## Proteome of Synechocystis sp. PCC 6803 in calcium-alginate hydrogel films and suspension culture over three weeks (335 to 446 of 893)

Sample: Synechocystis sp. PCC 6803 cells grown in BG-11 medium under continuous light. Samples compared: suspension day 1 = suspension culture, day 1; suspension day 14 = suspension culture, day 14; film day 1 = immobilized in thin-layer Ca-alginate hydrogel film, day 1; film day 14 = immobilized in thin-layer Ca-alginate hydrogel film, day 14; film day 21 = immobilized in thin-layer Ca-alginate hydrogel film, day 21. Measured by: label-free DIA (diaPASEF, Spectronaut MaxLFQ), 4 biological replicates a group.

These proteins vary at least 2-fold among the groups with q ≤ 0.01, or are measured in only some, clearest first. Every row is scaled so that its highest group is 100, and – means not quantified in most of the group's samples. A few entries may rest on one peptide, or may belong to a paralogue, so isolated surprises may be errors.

| Gene name | Protein | suspension day 1 | suspension day 14 | film day 1 | film day 14 | film day 21 |
| --- | --- | --- | --- | --- | --- | --- |
| hrcA | Heat-inducible transcription repressor HrcA | 100 | 32 | 95 | 53 | 50 |
| sll8018 | Sll8018 protein | 100 | 27 | 92 | 22 | 15 |
| dus1 | Probable tRNA-dihydrouridine synthase 1 | 100 | 46 | 80 | 27 | 31 |
| sat | Sulfate adenylyltransferase | 100 | 39 | 89 | 58 | 58 |
| slr1768 | Slr1768 protein | 40 | 61 | 50 | 81 | 100 |
| sll1692 | Sll1692 protein | 36 | 87 | 61 | 100 | 74 |
| slr0384 | Slr0384 protein | 100 | 55 | 87 | 35 | 38 |
| slr1073 | Slr1073 protein | 44 | 70 | 52 | 96 | 100 |
| slr0918 | Methionine aminopeptidase A | 100 | 48 | 86 | 40 | 45 |
| sll1837 | Sll1837 protein | 36 | 63 | 57 | 100 | 90 |
| ftsI | Penicillin-binding protein | 100 | 37 | 74 | 59 | 49 |
| slr1616 | Slr1616 protein | 44 | 91 | 51 | 85 | 100 |
| sll5086 | GntR family transcriptional regulatory protein | 28 | 100 | 28 | 27 | 38 |
| pgl | 6-phosphogluconolactonase | 41 | 71 | 46 | 95 | 100 |
| sll1675 | Sll1675 protein | 40 | 66 | 38 | 99 | 100 |
| sll1511 | Sll1511 protein | 31 | 100 | 33 | 43 | 35 |
| slr1488 | ABC transporter | 100 | 8 | 28 | 11 | 17 |
| slr0545 | Auxin-induced protein | 38 | 87 | 51 | 100 | 96 |
| sll0888 | Sll0888 protein | 41 | 100 | 51 | 91 | 99 |
| ccmN | Carboxysome assembly protein CcmN | 90 | 100 | 97 | 46 | 34 |
| slr1821 | Putative zinc metalloprotease slr1821 | 100 | 45 | 77 | 42 | 45 |
| slr5051 | Phosphomannomutase | 41 | 72 | 52 | 100 | 86 |
| ssr3189 | Ssr3189 protein | 100 | 52 | 65 | 24 | 32 |
| cbiF | Precorrin methylase | 97 | 39 | 100 | 59 | 50 |
| sll1071 | Sll1071 protein | 100 | 40 | 86 | 67 | 68 |
| sll0983 | Sll0983 protein | 100 | 25 | 79 | 95 | 68 |
| slr1303 | Slr1303 protein | 100 | 35 | 43 | 30 | 28 |
| sll0720 | Uncharacterized protein sll0720 | 21 | 44 | – | 100 | 95 |
| sll0912 | ABC transporter | 100 | 49 | 84 | 47 | 49 |
| slr1135 | Slr1135 protein | 95 | 26 | 100 | 45 | 44 |
| ETR1 | histidine kinase | 100 | 30 | 72 | 48 | 46 |
| tig | Trigger factor | 100 | 70 | 85 | 48 | 52 |
| slr1610 | Slr1610 protein | 48 | 85 | 48 | 92 | 100 |
| slr1913 | Slr1913 protein | 38 | 38 | 37 | 78 | 100 |
| slr1966 | Slr1966 protein | 100 | 15 | 68 | 33 | 27 |
| sll0424 | Sll0424 protein | 100 | 38 | 65 | 35 | 36 |
| degT | Pleiotropic regulatory protein | 100 | 58 | 90 | 52 | 48 |
| slr1493 | Slr1493 protein | 100 | 13 | 61 | 56 | 43 |
| slr1971 | Slr1971 protein | 31 | 61 | 47 | 100 | 89 |
| sll1242 | Uncharacterized methyltransferase sll1242 | 87 | 39 | 100 | 59 | 57 |
| pepP | Xaa-Pro aminopeptidase | 100 | 60 | 79 | 45 | 44 |
| kpsM | Polysialic acid transport protein KpsM | 100 | 26 | 59 | 32 | 34 |
| slr1243 | Slr1243 protein | 100 | 45 | 88 | 55 | 51 |
| rfbP | Galactosyl-1-phosphate transferase | 100 | 23 | 61 | 35 | 34 |
| slr0476 | Slr0476 protein | 100 | 91 | 98 | 56 | 39 |
| sll0703 | Sll0703 protein | 44 | 100 | 51 | 74 | 75 |
| sll1483 | Protein sll1483 | 33 | 70 | 44 | 95 | 100 |
| mrcA | Penicillin-binding protein 1B | 100 | 39 | 82 | 57 | 54 |
| slr0955 | Uncharacterized tRNA/rRNA methyltransferase slr0955 | 100 | 94 | 100 | 47 | 54 |
| slr1128 | Uncharacterized protein slr1128 | 49 | 99 | 58 | 100 | 97 |
| slr0593 | cAMP protein kinase regulatory chain | 43 | 77 | 53 | 89 | 100 |
| slr1912 | Anti-sigma factor antagonist | 100 | 86 | 65 | 33 | 33 |
| sppA | Protease 4 | 97 | 50 | 100 | 53 | 44 |
| slr1956 | Slr1956 protein | 100 | 43 | 63 | 26 | 38 |
| sll7047 | Sll7047 protein | 22 | 74 | 33 | 71 | 100 |
| slr1950 | Cation-transporting ATPase E1-E2 ATPase | 100 | 38 | 73 | 45 | 49 |
| rpsK | Small ribosomal subunit protein uS11 | 100 | 65 | 82 | 49 | 44 |
| sll1891 | Sll1891 protein | 27 | 45 | 43 | 98 | 100 |
| sll1374 | Uncharacterized symporter sll1374 | 40 | 100 | 48 | 74 | 76 |
| sll5123 | Sll5123 protein | 25 | 34 | 22 | 100 | 76 |
| sll0789 | OmpR subfamily | 54 | 67 | 100 | 36 | 27 |
| lspA | Lipoprotein signal peptidase | 7 | 100 | – | 87 | 93 |
| tmk | Thymidylate kinase | 50 | 97 | 48 | 100 | 94 |
| sll1247 | Uncharacterized protein sll1247 | 42 | 42 | 90 | 100 | 86 |
| ilvC | Ketol-acid reductoisomerase (NADP(+)) | 100 | 39 | 78 | 51 | 54 |
| slr0304 | Slr0304 protein | 100 | 26 | 68 | 39 | 30 |
| slr0915 | Endonuclease | 27 | 100 | 33 | 60 | 65 |
| rpoD | RNA polymerase sigma factor | 29 | 100 | 38 | 43 | 50 |
| groES | Co-chaperonin GroES | 50 | 100 | 41 | 42 | 40 |
| ghaB | Guanidine hydrolase-activating protein B | 100 | 41 | 81 | 36 | 48 |
| slr0358 | Slr0358 protein | 100 | 75 | 66 | 41 | 32 |
| hik34 | Sensor histidine kinase Hik34 | 42 | 100 | 31 | 51 | 52 |
| sll1359 | Sll1359 protein | 100 | 34 | 87 | 38 | 35 |
| sll1515 | Sll1515 protein | 28 | 73 | 26 | 41 | 100 |
| ssl3177 | Uncharacterized protein ssl3177 | 100 | 32 | 44 | 39 | 31 |
| slr0664 | Slr0664 protein | 41 | 100 | 46 | 71 | 83 |
| slr0634 | Slr0634 protein | 48 | 99 | 53 | 92 | 100 |
| slr1648 | Slr1648 protein | 46 | 100 | 66 | 94 | 89 |
| sll0537 | Putative ammonium transporter sll0537 | 45 | 38 | 50 | 91 | 100 |
| slr5017 | Slr5017 protein | 37 | 57 | 43 | 94 | 100 |
| hhoB | Putative serine protease HhoB | 100 | 42 | 90 | 47 | 45 |
| sll0243 | Sll0243 protein | 41 | 100 | 40 | 71 | 67 |
| slr1809 | Slr1809 protein | 40 | 100 | 46 | 70 | 74 |
| sll1068 | Sll1068 protein | 100 | 38 | 70 | 28 | 41 |
| rfbF | Alpha-D-glucose-1-phosphate cytidylyltransferase | 47 | 76 | 46 | 100 | 99 |
| slr1812 | Slr1812 protein | 33 | 100 | 32 | 88 | 81 |
| sll0992 | S-formylglutathione hydrolase | 32 | 37 | 41 | 85 | 100 |
| sll1765 | Sll1765 protein | 100 | 18 | 52 | 20 | 23 |
| opcA | Putative OxPP cycle protein OpcA | 50 | 82 | 54 | 100 | 88 |
| ssr1528 | Ssr1528 protein | 87 | 35 | 100 | 48 | 39 |
| rpsT | Small ribosomal subunit protein bS20 | 100 | 56 | 90 | 37 | 39 |
| rplF | Large ribosomal subunit protein uL6 | 100 | 70 | 85 | 37 | 43 |
| slr1116 | Slr1116 protein | 45 | 100 | 50 | 82 | 92 |
| slr1290 | Uncharacterized protein slr1290 | 39 | 60 | 48 | 100 | 77 |
| mnmA | tRNA-specific 2-thiouridylase MnmA | 100 | 62 | 58 | 46 | 45 |
| slr1840 | Uncharacterized protein slr1840 | 100 | 79 | 90 | 43 | 42 |
| icfA | carbonic anhydrase | 52 | 45 | 60 | 100 | 100 |
| argF | Ornithine carbamoyltransferase | 47 | 70 | 55 | 89 | 100 |
| sll1291 | PatA subfamily | 42 | 49 | 41 | 100 | 87 |
| slr0300 | Slr0300 protein | 49 | 100 | 44 | 81 | 86 |
| sll0938 | Aspartate transaminase | 100 | 44 | 94 | 81 | 76 |
| slr5093 | Slr5093 protein | 100 | 28 | 94 | 63 | 62 |
| acnB | Aconitate hydratase B | 100 | 42 | 82 | 47 | 44 |
| slr0864 | ABC transporter | 100 | 45 | 86 | 57 | 57 |
| slr1789 | Slr1789 protein | 66 | 34 | 59 | 100 | 98 |
| sll0572 | Sll0572 protein | 39 | 100 | 47 | 58 | 62 |
| sll1106 | Sll1106 protein | 43 | 81 | 46 | 100 | 98 |
| hemB | Delta-aminolevulinic acid dehydratase | 100 | 48 | 80 | 50 | 48 |
| sll0827 | Sll0827 protein | 45 | 70 | 52 | 88 | 100 |
| ggtB | Osmoprotective compounds-binding protein GgtB | 46 | 58 | 48 | 89 | 100 |
| sll0023 | Sll0023 protein | 46 | 74 | 60 | 96 | 100 |
| rpoB | DNA-directed RNA polymerase subunit beta | 100 | 62 | 85 | 49 | 52 |